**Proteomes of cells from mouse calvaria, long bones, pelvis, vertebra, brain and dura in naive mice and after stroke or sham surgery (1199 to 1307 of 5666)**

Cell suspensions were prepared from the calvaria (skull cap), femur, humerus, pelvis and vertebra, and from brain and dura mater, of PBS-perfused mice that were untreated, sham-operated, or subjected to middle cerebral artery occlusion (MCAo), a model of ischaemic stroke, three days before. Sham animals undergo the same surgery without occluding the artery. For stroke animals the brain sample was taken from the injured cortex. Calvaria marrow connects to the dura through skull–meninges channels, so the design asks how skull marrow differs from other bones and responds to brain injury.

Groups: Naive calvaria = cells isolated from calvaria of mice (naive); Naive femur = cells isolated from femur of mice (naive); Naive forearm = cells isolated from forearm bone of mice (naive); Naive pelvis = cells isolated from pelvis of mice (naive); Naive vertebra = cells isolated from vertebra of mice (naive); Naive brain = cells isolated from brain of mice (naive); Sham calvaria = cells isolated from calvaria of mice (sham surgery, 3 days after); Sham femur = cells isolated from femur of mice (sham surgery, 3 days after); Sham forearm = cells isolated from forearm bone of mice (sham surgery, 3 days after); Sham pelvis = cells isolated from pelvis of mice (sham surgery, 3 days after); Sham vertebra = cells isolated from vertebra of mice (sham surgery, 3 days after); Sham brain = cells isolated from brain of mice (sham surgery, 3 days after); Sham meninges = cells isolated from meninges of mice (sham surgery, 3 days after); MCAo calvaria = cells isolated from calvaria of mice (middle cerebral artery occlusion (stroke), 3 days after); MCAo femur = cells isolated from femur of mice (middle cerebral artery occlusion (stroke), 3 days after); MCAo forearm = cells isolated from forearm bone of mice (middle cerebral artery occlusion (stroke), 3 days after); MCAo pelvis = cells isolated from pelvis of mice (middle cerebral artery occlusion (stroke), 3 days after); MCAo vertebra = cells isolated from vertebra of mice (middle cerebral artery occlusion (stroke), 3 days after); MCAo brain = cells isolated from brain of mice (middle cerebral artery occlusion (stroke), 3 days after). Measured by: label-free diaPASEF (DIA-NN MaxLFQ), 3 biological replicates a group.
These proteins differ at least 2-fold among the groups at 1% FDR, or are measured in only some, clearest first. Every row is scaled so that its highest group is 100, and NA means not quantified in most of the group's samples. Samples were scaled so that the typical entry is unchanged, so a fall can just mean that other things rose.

| symbol | protein | Naive calvaria | Naive femur | Naive forearm | Naive pelvis | Naive vertebra | Naive brain | Sham calvaria | Sham femur | Sham forearm | Sham pelvis | Sham vertebra | Sham brain | Sham meninges | MCAo calvaria | MCAo femur | MCAo forearm | MCAo pelvis | MCAo vertebra | MCAo brain |
| --- | --- | --- | --- | --- | --- | --- | --- | --- | --- | --- | --- | --- | --- | --- | --- | --- | --- | --- | --- | --- |
| Gpd1 | Glycerol-3-phosphate dehydrogenase [NAD(+)], cytoplasmic | 20 | 21 | 22 | 37 | 61 | 81 | 37 | 19 | 21 | 48 | 76 | 84 | NA | 23 | 27 | 25 | 33 | 81 | 100 |
| Dpm3 | Dolichol-phosphate mannosyltransferase subunit 3 | 31 | 19 | 22 | 19 | 22 | 12 | 84 | 23 | 22 | 19 | 29 | 18 | 100 | 33 | NA | 32 | 25 | 25 | 16 |
| Spta1 | Spectrin alpha chain, erythrocytic 1 | 54 | 100 | 76 | 86 | 73 | NA | 44 | 62 | 57 | 69 | 49 | NA | 25 | 58 | 33 | 57 | 39 | 28 | 9 |
| Scamp1 | Secretory carrier-associated membrane protein 1 | NA | 11 | 19 | NA | 11 | 83 | NA | 15 | 14 | 16 | 20 | 90 | NA | NA | 15 | 12 | 20 | 17 | 100 |
| Ctsa | Lysosomal protective protein | 68 | 54 | 62 | 56 | 63 | 15 | 76 | 42 | 54 | 58 | 64 | 27 | 100 | 76 | 88 | 76 | 71 | 89 | 17 |
| Scp2 | Sterol carrier protein 2 | 35 | 49 | 46 | 53 | 50 | 21 | 42 | 61 | 61 | 65 | 63 | 32 | 22 | 48 | 100 | 70 | 74 | 63 | 33 |
| Wdr37 | WD repeat-containing protein 37 | 23 | 28 | 22 | 23 | 23 | 100 | 31 | 17 | 24 | 24 | 19 | 65 | NA | NA | 21 | 24 | 23 | 23 | 83 |
| Cemip2 | Cell surface hyaluronidase | 36 | 14 | 13 | 14 | 16 | 12 | 52 | 12 | 14 | 12 | 11 | 9 | 71 | 100 | 15 | 14 | 16 | 18 | 11 |
| Mccc2 | Methylcrotonoyl-CoA carboxylase beta chain, mitochondrial | 36 | 23 | 25 | 29 | 79 | 67 | NA | 18 | 25 | 29 | 58 | 57 | 100 | NA | 26 | 20 | 23 | 49 | 47 |
| H2bc1/H2bc21 | Histone H2B type 1-A | 96 | 95 | 84 | 87 | 78 | 21 | 44 | 56 | 58 | 72 | 61 | 24 | 100 | 72 | 96 | 76 | 59 | 68 | 17 |
| Tf | Serotransferrin | 52 | 32 | 31 | 47 | 62 | 18 | 74 | 38 | 41 | 68 | 100 | 18 | 43 | 47 | 42 | 42 | 51 | 66 | 19 |
| App | Amyloid-beta precursor protein | 15 | 19 | 17 | 19 | 20 | 46 | 62 | 32 | 38 | 37 | 47 | 100 | 45 | 43 | 52 | 27 | 29 | 29 | 99 |
| Rpsa | Small ribosomal subunit protein uS2 | 69 | 72 | 77 | 67 | 65 | 17 | 80 | 100 | 87 | 79 | 83 | 25 | 49 | 76 | 49 | 73 | 73 | 64 | 21 |
| Itfg1 | T-cell immunomodulatory protein | 25 | 26 | 20 | 16 | 25 | 91 | NA | 15 | 26 | 21 | 49 | 99 | 69 | NA | NA | 24 | 21 | 25 | 100 |
| Hars1 | Histidine--tRNA ligase, cytoplasmic | 81 | 100 | 92 | 88 | 70 | 51 | 51 | 92 | 77 | 77 | 55 | 34 | 22 | 59 | 51 | 69 | 75 | 64 | 38 |
| Ubtf | Nucleolar transcription factor 1 | 66 | 99 | 84 | 94 | 65 | 18 | 64 | 90 | 100 | 86 | 76 | 17 | 76 | 64 | 70 | 83 | 77 | 65 | 33 |
| Ppic | Peptidyl-prolyl cis-trans isomerase C | 71 | 22 | 30 | 26 | 49 | NA | 28 | 13 | 15 | 16 | 27 | NA | 100 | 22 | 10 | 17 | 12 | 18 | NA |
| Arid4a | AT-rich interactive domain-containing protein 4A | 60 | 84 | 76 | 73 | 64 | 17 | NA | 75 | 53 | 71 | 41 | NA | NA | NA | 100 | 91 | 78 | 73 | NA |
| Eif3c | Eukaryotic translation initiation factor 3 subunit C | 99 | 92 | 87 | 90 | 72 | 35 | 82 | 89 | 88 | 85 | 77 | 25 | 46 | 75 | 89 | 100 | 94 | 88 | 27 |
| Isg15 | Ubiquitin-like protein ISG15 | 48 | 100 | 82 | 85 | 64 | NA | 55 | 64 | 84 | 64 | 47 | NA | 69 | 73 | 59 | 76 | 78 | 46 | 9 |
| Eif3m | Eukaryotic translation initiation factor 3 subunit M | 70 | 53 | 62 | 52 | 46 | 17 | 79 | 65 | 67 | 65 | 56 | 25 | 54 | 88 | 100 | 70 | 61 | 73 | 19 |
| Mtfp1 | Mitochondrial fission process protein 1 | NA | NA | 10 | 15 | 60 | 100 | NA | NA | 13 | 12 | 45 | 54 | NA | NA | NA | NA | 11 | 33 | 66 |
| Dym | Dymeclin | 16 | 9 | 11 | 8 | 7 | 8 | 100 | 9 | 16 | 12 | 13 | 12 | NA | 89 | 11 | 11 | 16 | 15 | 6 |
| Ttn | Titin | 36 | 9 | 10 | 9 | 43 | 11 | 19 | 6 | 10 | 12 | 54 | 13 | 66 | 20 | 16 | 13 | 13 | 100 | 13 |
| Pgk1 | Phosphoglycerate kinase 1 | 32 | 39 | 42 | 41 | 45 | 83 | 41 | 52 | 55 | 56 | 60 | 93 | 20 | 36 | 36 | 61 | 61 | 64 | 100 |
| Nptxr | Neuronal pentraxin receptor | NA | NA | NA | NA | NA | 59 | NA | NA | NA | NA | NA | 71 | 4 | NA | NA | NA | NA | NA | 100 |
| Slc7a5 | Large neutral amino acids transporter small subunit 1 | 26 | 18 | 18 | 16 | 22 | 53 | NA | 18 | 13 | 15 | 21 | 100 | NA | NA | 31 | 23 | 17 | 23 | 55 |
| Rock2 | Rho-associated protein kinase 2 | NA | 31 | 30 | 31 | 27 | 95 | 36 | 33 | 30 | 31 | 25 | 100 | 31 | 36 | 26 | 28 | 26 | 23 | 86 |
| Ints4 | Integrator complex subunit 4 | 34 | 55 | 61 | 57 | 44 | 10 | 25 | 49 | 55 | 53 | 58 | NA | 67 | 51 | 100 | 67 | 66 | 51 | NA |
| Phyhipl | Phytanoyl-CoA hydroxylase-interacting protein-like | NA | NA | NA | NA | NA | 100 | NA | NA | NA | NA | 5 | 70 | NA | NA | NA | NA | NA | NA | 61 |
| Kbtbd11 | Kelch repeat and BTB domain-containing protein 11 | 17 | 13 | 14 | 13 | 13 | 100 | 43 | 13 | 13 | 11 | 17 | 72 | 22 | 21 | 51 | 15 | 18 | 18 | 55 |
| Ndel1 | Nuclear distribution protein nudE-like 1 | NA | 16 | 15 | 14 | 13 | 51 | NA | 12 | 16 | 14 | 11 | 77 | NA | NA | NA | 11 | 12 | 13 | 100 |
| Myo5a | Unconventional myosin-Va | 11 | 12 | 11 | 12 | 13 | 100 | NA | 13 | 13 | 13 | 14 | 83 | 36 | 15 | 23 | 10 | 14 | 12 | 70 |
| Utp11 | Probable U3 small nucleolar RNA-associated protein 11 | 8 | 7 | 10 | 9 | 10 | 14 | 13 | 12 | 14 | 15 | 20 | 100 | NA | NA | 9 | 9 | 11 | 11 | 59 |
| Eif3d | Eukaryotic translation initiation factor 3 subunit D | 100 | 90 | 87 | 95 | 77 | 28 | 75 | 91 | 81 | 71 | 69 | 21 | 31 | 65 | 47 | 85 | 84 | 84 | 19 |
| Plppr1 | Phospholipid phosphatase-related protein type 1 | NA | 100 | 80 | 87 | 62 | 15 | NA | NA | NA | NA | NA | 9 | NA | 75 | NA | NA | NA | NA | 13 |
| Slc4a10 | Sodium-driven chloride bicarbonate exchanger | NA | 9 | 21 | NA | NA | 100 | 49 | NA | NA | 3 | 4 | 88 | 36 | NA | NA | NA | NA | NA | 89 |
| Apeh | Acylamino-acid-releasing enzyme | 100 | 97 | 92 | 94 | 81 | 30 | 73 | 70 | 66 | 67 | 53 | 16 | 51 | 93 | 55 | 72 | 64 | 55 | 21 |
| Ndufb4 | NADH dehydrogenase [ubiquinone] 1 beta subcomplex subunit 4 | NA | 20 | 24 | 23 | 59 | 69 | 23 | 15 | 20 | 21 | 68 | 84 | 53 | NA | 18 | 17 | 18 | 64 | 100 |
| Rbmxl1 | RNA binding motif protein, X-linked-like-1 | 40 | 80 | 69 | 75 | 49 | 10 | 40 | 100 | 87 | 94 | 67 | 46 | 34 | 51 | 41 | 72 | 59 | 55 | 43 |
| Arsb | Arylsulfatase B | 61 | 58 | 65 | 65 | 66 | 22 | 69 | 84 | 81 | 93 | 82 | 23 | 36 | 56 | 100 | 64 | 76 | 76 | 28 |
| Golga4 | Golgin subfamily A member 4 | NA | 34 | 29 | 34 | 33 | 8 | NA | 37 | 39 | 30 | 31 | 27 | NA | 100 | 36 | 31 | 28 | 38 | 34 |
| Napa | Alpha-soluble NSF attachment protein | 26 | 22 | 24 | 22 | 22 | 60 | 28 | 20 | 16 | 16 | 20 | 47 | 25 | 28 | 10 | 24 | 21 | 21 | 100 |
| Rpl22l1 | Ribosomal protein eL22-like 1 | 30 | 61 | 63 | 61 | 47 | 8 | 83 | 82 | 100 | 78 | 91 | 11 | 32 | 31 | 73 | 64 | 60 | 52 | 14 |
| Stx12 | Syntaxin-12 | 10 | 18 | 16 | 16 | 17 | 45 | 15 | 15 | 17 | 16 | 15 | 29 | 14 | 10 | 16 | 15 | 14 | 13 | 100 |
| Q8WUR0 | Protein C19orf12 homolog | 56 | 49 | 53 | 53 | 46 | 18 | 43 | 43 | 37 | 48 | 34 | NA | NA | 44 | 100 | 59 | 63 | 65 | 21 |
| Cdc5l | Cell division cycle 5-like protein | 56 | 76 | 72 | 73 | 50 | 14 | 48 | 98 | 91 | 90 | 68 | 38 | 41 | 47 | 100 | 69 | 71 | 53 | 22 |
| Bhmt | Betaine--homocysteine S-methyltransferase 1 | 38 | 9 | 12 | 11 | 11 | 10 | 100 | 9 | 13 | 12 | 9 | 6 | 63 | 39 | 16 | NA | 16 | 27 | NA |
| C1qbp | Complement component 1 Q subcomponent-binding protein, mitochondrial | 16 | 33 | 31 | 29 | 36 | 45 | 11 | 19 | 29 | 33 | 32 | 81 | 14 | 13 | 9 | 22 | 20 | 18 | 100 |
| Tnnt1 | Troponin T, slow skeletal muscle | NA | NA | 8 | 8 | 73 | NA | NA | NA | 8 | 19 | 81 | NA | NA | NA | NA | 9 | 8 | 100 | NA |
| Ak5 | Adenylate kinase isoenzyme 5 | NA | NA | NA | NA | 13 | 100 | NA | NA | NA | 12 | 13 | 83 | NA | NA | NA | NA | NA | NA | 97 |
| Sephs1 | Selenide, water dikinase 1 | 81 | 87 | 91 | 87 | 74 | 22 | 41 | 77 | 77 | 81 | 56 | 18 | 56 | 64 | 85 | 100 | 98 | 72 | 22 |
| Ebna1bp2 | Probable rRNA-processing protein EBP2 | 38 | 98 | 74 | 80 | 52 | NA | 42 | 100 | 77 | 76 | 64 | 10 | 80 | 46 | 76 | 67 | 64 | 51 | NA |
| Mtch1 | Mitochondrial carrier homolog 1 | NA | 14 | 14 | 16 | 19 | 100 | NA | 22 | 29 | 27 | 31 | 66 | 80 | NA | 24 | 33 | 19 | 18 | 66 |
| Flot2 | Flotillin-2 | 26 | 30 | 26 | 30 | 32 | 91 | 34 | 39 | 34 | 40 | 43 | 61 | 21 | 27 | 21 | 42 | 40 | 38 | 100 |
| Ddt | D-dopachrome decarboxylase | 18 | 33 | 33 | 34 | 30 | 68 | 13 | 24 | 26 | 31 | 27 | 65 | 15 | 18 | 15 | 27 | 25 | 22 | 100 |
| Neb | Nebulin | 17 | 4 | 16 | 15 | 73 | 21 | 6 | 5 | 16 | 21 | 63 | 22 | NA | 8 | 33 | 15 | 12 | 100 | 71 |
| Rgs7 | Regulator of G-protein signaling 7 | NA | NA | NA | NA | NA | 100 | NA | NA | NA | NA | NA | 73 | NA | 7 | NA | NA | NA | NA | 100 |
| Tppp3 | Tubulin polymerization-promoting protein family member 3 | NA | NA | NA | 10 | 34 | 41 | NA | 9 | NA | 13 | 33 | 97 | NA | NA | NA | 9 | 10 | 42 | 100 |
| Rcn1 | Reticulocalbin-1 | 46 | 24 | 27 | 27 | 31 | 25 | 89 | 30 | 31 | 27 | 32 | 44 | 100 | 48 | 10 | 21 | 18 | 26 | 51 |
| Sparcl1 | SPARC-like protein 1 | 43 | 9 | 9 | 8 | 14 | 31 | 100 | NA | NA | 8 | 10 | 45 | 57 | 31 | NA | 9 | 10 | 14 | 58 |
| Gm56451 | Predicted gene, 56451 | NA | 11 | 13 | 11 | 29 | 39 | NA | 17 | 14 | 11 | 20 | 52 | NA | NA | 11 | 12 | 13 | 28 | 100 |
| Pik3c2a | Phosphatidylinositol 4-phosphate 3-kinase C2 domain-containing subunit alpha | NA | 14 | 21 | 9 | NA | 32 | NA | 11 | 17 | 26 | 9 | 100 | 4 | NA | NA | 13 | 14 | 19 | 60 |
| Micos13 | MICOS complex subunit MIC13 | 24 | 35 | 34 | 34 | 79 | 93 | 16 | 32 | 19 | 32 | 59 | 83 | 32 | 17 | NA | 25 | 27 | 44 | 100 |
| Hacd3 | Very-long-chain (3R)-3-hydroxyacyl-CoA dehydratase 3 | 21 | 13 | 12 | 12 | 16 | 100 | 14 | 11 | 14 | 10 | 14 | 78 | 56 | NA | NA | 15 | 16 | 14 | 42 |
| Opa3 | Optic atrophy 3 protein homolog | 21 | 16 | 17 | 15 | 48 | 100 | NA | 15 | 24 | 20 | 44 | 100 | 42 | 22 | 29 | 16 | 23 | 44 | 60 |
| Mapre2 | Microtubule-associated protein RP/EB family member 2 | 30 | 24 | 23 | 22 | 20 | 100 | 35 | 24 | 19 | 17 | 22 | 98 | 29 | 33 | 26 | 29 | 26 | 22 | 74 |
| Scrn1 | Secernin-1 | NA | NA | NA | NA | NA | 76 | NA | NA | 9 | 14 | 9 | 100 | 11 | NA | NA | NA | 6 | NA | 96 |
| Sumo2 | Small ubiquitin-related modifier 2 | 14 | 44 | 39 | 27 | 21 | NA | 42 | 65 | 100 | 62 | 85 | 18 | NA | 12 | NA | 21 | 20 | 10 | 9 |
| B2m | Beta-2-microglobulin | 43 | 58 | 52 | 69 | 58 | NA | 44 | 84 | 69 | 79 | 74 | NA | 24 | 100 | 34 | 89 | 86 | 50 | 10 |
| Adam23 | Disintegrin and metalloproteinase domain-containing protein 23 | NA | NA | NA | NA | NA | 100 | NA | NA | NA | NA | 4 | 45 | NA | NA | NA | NA | NA | NA | 61 |
| Septin9 | Septin-9 | 38 | 34 | 40 | 37 | 34 | 76 | 34 | 44 | 41 | 39 | 39 | 100 | 19 | 43 | 43 | 49 | 44 | 44 | 89 |
| Pafah1b2 | Platelet-activating factor acetylhydrolase IB subunit alpha2 | 24 | 34 | 35 | 38 | 38 | 100 | 12 | 25 | 32 | 34 | 30 | 59 | 10 | 18 | 37 | 25 | 29 | 26 | 90 |
| Parvb | Beta-parvin | 69 | 70 | 100 | 53 | 57 | 22 | 92 | 42 | 51 | 38 | 29 | 13 | 54 | 51 | 60 | 48 | 37 | 41 | 13 |
| Cfl1 | Cofilin-1 | 49 | 79 | 80 | 77 | 61 | 52 | 51 | 96 | 81 | 78 | 69 | 61 | 16 | 68 | 47 | 87 | 93 | 66 | 100 |
| Mfhas1 | Malignant fibrous histiocytoma-amplified sequence 1 homolog | 51 | 59 | 65 | 60 | 54 | NA | 100 | 81 | 84 | 77 | 80 | NA | 11 | 38 | 16 | 54 | 59 | 51 | NA |
| Ivd | Isovaleryl-CoA dehydrogenase, mitochondrial | 35 | 31 | 26 | 32 | 70 | 50 | 24 | 27 | 22 | 31 | 61 | 56 | 100 | 42 | 31 | 38 | 35 | 60 | 41 |
| Alg2 | Alpha-1,3/1,6-mannosyltransferase ALG2 | 35 | 16 | 15 | 20 | 21 | 77 | NA | 23 | 17 | 18 | 31 | 100 | 91 | NA | NA | 21 | 20 | 24 | 49 |
| Sh3bgrl3 | SH3 domain-binding glutamic acid-rich-like protein 3 | 30 | 71 | 70 | 62 | 49 | 18 | 36 | 100 | 95 | 72 | 54 | 46 | 11 | 81 | 45 | 88 | 86 | 52 | 41 |
| Col11a1 | Collagen alpha-1(XI) chain | 38 | 8 | 20 | 11 | 17 | NA | 100 | NA | 21 | 7 | 15 | NA | 68 | 66 | NA | 16 | 6 | 52 | NA |
| Zdbf2 | DBF4-type zinc finger-containing protein 2 homolog | NA | 31 | 22 | 27 | 38 | 9 | 6 | 36 | 52 | 50 | 31 | NA | 100 | NA | 24 | 29 | 36 | NA | 14 |
| Sidt2 | SID1 transmembrane family member 2 | 37 | 57 | 57 | 50 | 68 | 22 | 46 | 50 | 44 | 50 | 39 | 8 | 39 | NA | 100 | 40 | 39 | 45 | 11 |
| Ppp1cc | Serine/threonine-protein phosphatase PP1-gamma catalytic subunit | 44 | 22 | 23 | 20 | 22 | 100 | 28 | 39 | 31 | 30 | 25 | 98 | 26 | 37 | 24 | 32 | 39 | 32 | 86 |
| Ctnna1 | Catenin alpha-1 | 21 | 19 | 24 | 23 | 38 | 49 | NA | 21 | 14 | 17 | 25 | 50 | 100 | NA | NA | 28 | 20 | 26 | 61 |
| Myoz1 | Myozenin-1 | NA | 7 | 22 | 15 | 85 | NA | NA | 11 | 18 | 14 | 71 | NA | NA | NA | 45 | 18 | 11 | 100 | NA |
| Lyz1 | Lysozyme C-1 | 17 | NA | 16 | 11 | 19 | NA | NA | 12 | 17 | 17 | 16 | NA | 100 | 16 | NA | 10 | 12 | 24 | NA |
| Epb41l2 | Band 4.1-like protein 2 | 23 | 29 | 26 | 25 | 42 | 63 | 26 | 19 | 23 | 19 | 48 | 100 | 84 | 25 | 21 | 23 | 19 | 28 | 94 |
| Rubcnl | Protein associated with UVRAG as autophagy enhancer | NA | NA | NA | NA | NA | 8 | NA | 4 | NA | 5 | 5 | 6 | NA | 100 | 11 | 13 | 16 | 42 | 6 |
| Crk | Adapter molecule crk | 15 | 17 | 19 | 16 | 18 | 62 | NA | 13 | 12 | 13 | 15 | 43 | 34 | 17 | 85 | 16 | 19 | 16 | 100 |
| Hdac1 | Histone deacetylase 1 | 70 | 47 | 64 | 58 | 50 | NA | 87 | 66 | 77 | 74 | 64 | 13 | 54 | 77 | 100 | 57 | 71 | 61 | NA |
| Tnfaip8l2 | Tumor necrosis factor alpha-induced protein 8-like protein 2 | 78 | 54 | 74 | 56 | 59 | NA | 84 | 59 | 73 | 72 | 55 | NA | NA | 66 | 49 | 81 | 100 | 70 | 10 |
| Mmab | Corrinoid adenosyltransferase MMAB | NA | 17 | 17 | 18 | 33 | 53 | NA | 17 | 16 | 22 | 33 | 47 | 51 | NA | 17 | 11 | 16 | 23 | 100 |
| Cenpi | Centromere protein I | 100 | 9 | 13 | 10 | 14 | 15 | 41 | NA | 4 | 4 | NA | NA | 45 | 18 | 23 | 6 | 12 | 20 | 4 |
| Sec11a | Signal peptidase complex catalytic subunit SEC11A | 82 | 39 | 52 | 42 | 57 | 29 | 63 | 37 | 36 | 36 | 54 | 21 | 100 | 52 | 19 | 30 | 45 | 49 | 17 |
| Ubxn6 | UBX domain-containing protein 6 | NA | 14 | 18 | 13 | 20 | 67 | NA | 15 | 18 | 19 | 20 | 64 | NA | NA | 12 | 17 | 21 | 10 | 100 |
| Vcl | Vinculin | 76 | 73 | 77 | 72 | 75 | 20 | 92 | 83 | 80 | 70 | 73 | 26 | 66 | 72 | 72 | 100 | 93 | 76 | 29 |
| Slc9a6 | Sodium/hydrogen exchanger 6 | 16 | 11 | 16 | 18 | 18 | 100 | NA | 10 | 12 | 12 | 11 | 77 | 33 | NA | NA | 16 | 18 | 14 | 99 |
| Txn2 | Thioredoxin, mitochondrial | 14 | 25 | 23 | 20 | 28 | 36 | 14 | 8 | 17 | 24 | 22 | 100 | 11 | 8 | 10 | 14 | 16 | 13 | 68 |
| Tubal3 | Tubulin alpha chain-like 3 | NA | NA | 10 | 10 | 8 | 27 | NA | 26 | 23 | 21 | 25 | 99 | NA | 28 | 28 | 26 | 16 | 15 | 100 |
| Zbbx | Zinc finger B-box domain-containing protein 1 | NA | NA | 6 | NA | NA | NA | 100 | 6 | 7 | NA | 4 | 14 | 98 | 69 | 7 | 11 | 8 | 18 | NA |
| Nexn | Nexilin | 37 | 31 | 32 | 42 | 43 | NA | 45 | 100 | 58 | 49 | 56 | NA | 7 | 74 | 36 | 89 | 74 | 81 | NA |
| Tmod3 | Tropomodulin-3 | 55 | 94 | 79 | 85 | 68 | 79 | 62 | 100 | 96 | 85 | 72 | 11 | 56 | 73 | 53 | 89 | 72 | 58 | 11 |
| Sf3b1 | Splicing factor 3B subunit 1 | 71 | 93 | 78 | 84 | 62 | 31 | 64 | 91 | 100 | 83 | 81 | 31 | 57 | 57 | 64 | 89 | 83 | 69 | 23 |
| Mmp2 | 72 kDa type IV collagenase | 68 | NA | NA | NA | 19 | NA | 100 | NA | NA | 5 | 12 | NA | 81 | 76 | NA | NA | NA | 28 | NA |
| Chmp4b | Charged multivesicular body protein 4b | 18 | 50 | 36 | 41 | 36 | 26 | 30 | 53 | 63 | 44 | 46 | 87 | 10 | 32 | 56 | 59 | 35 | 33 | 100 |
| Pgls | 6-phosphogluconolactonase | 60 | 83 | 92 | 80 | 66 | 22 | 49 | 84 | 89 | 83 | 67 | 24 | 21 | 58 | 65 | 100 | 88 | 59 | 46 |
| Fbxl2 | F-box/LRR-repeat protein 2 | NA | NA | NA | NA | 11 | 65 | NA | NA | NA | NA | 6 | 28 | NA | NA | NA | NA | NA | NA | 100 |
| Ephb6 | Ephrin type-B receptor 6 | 17 | 39 | 32 | 43 | 37 | 84 | 30 | 18 | 19 | 19 | 25 | 77 | 18 | 31 | 26 | 33 | 27 | 24 | 100 |
| Fga | Fibrinogen alpha chain | 29 | 23 | 22 | 18 | 22 | 12 | 100 | 24 | 26 | 21 | 26 | 11 | 39 | 35 | 20 | 23 | 18 | 27 | 12 |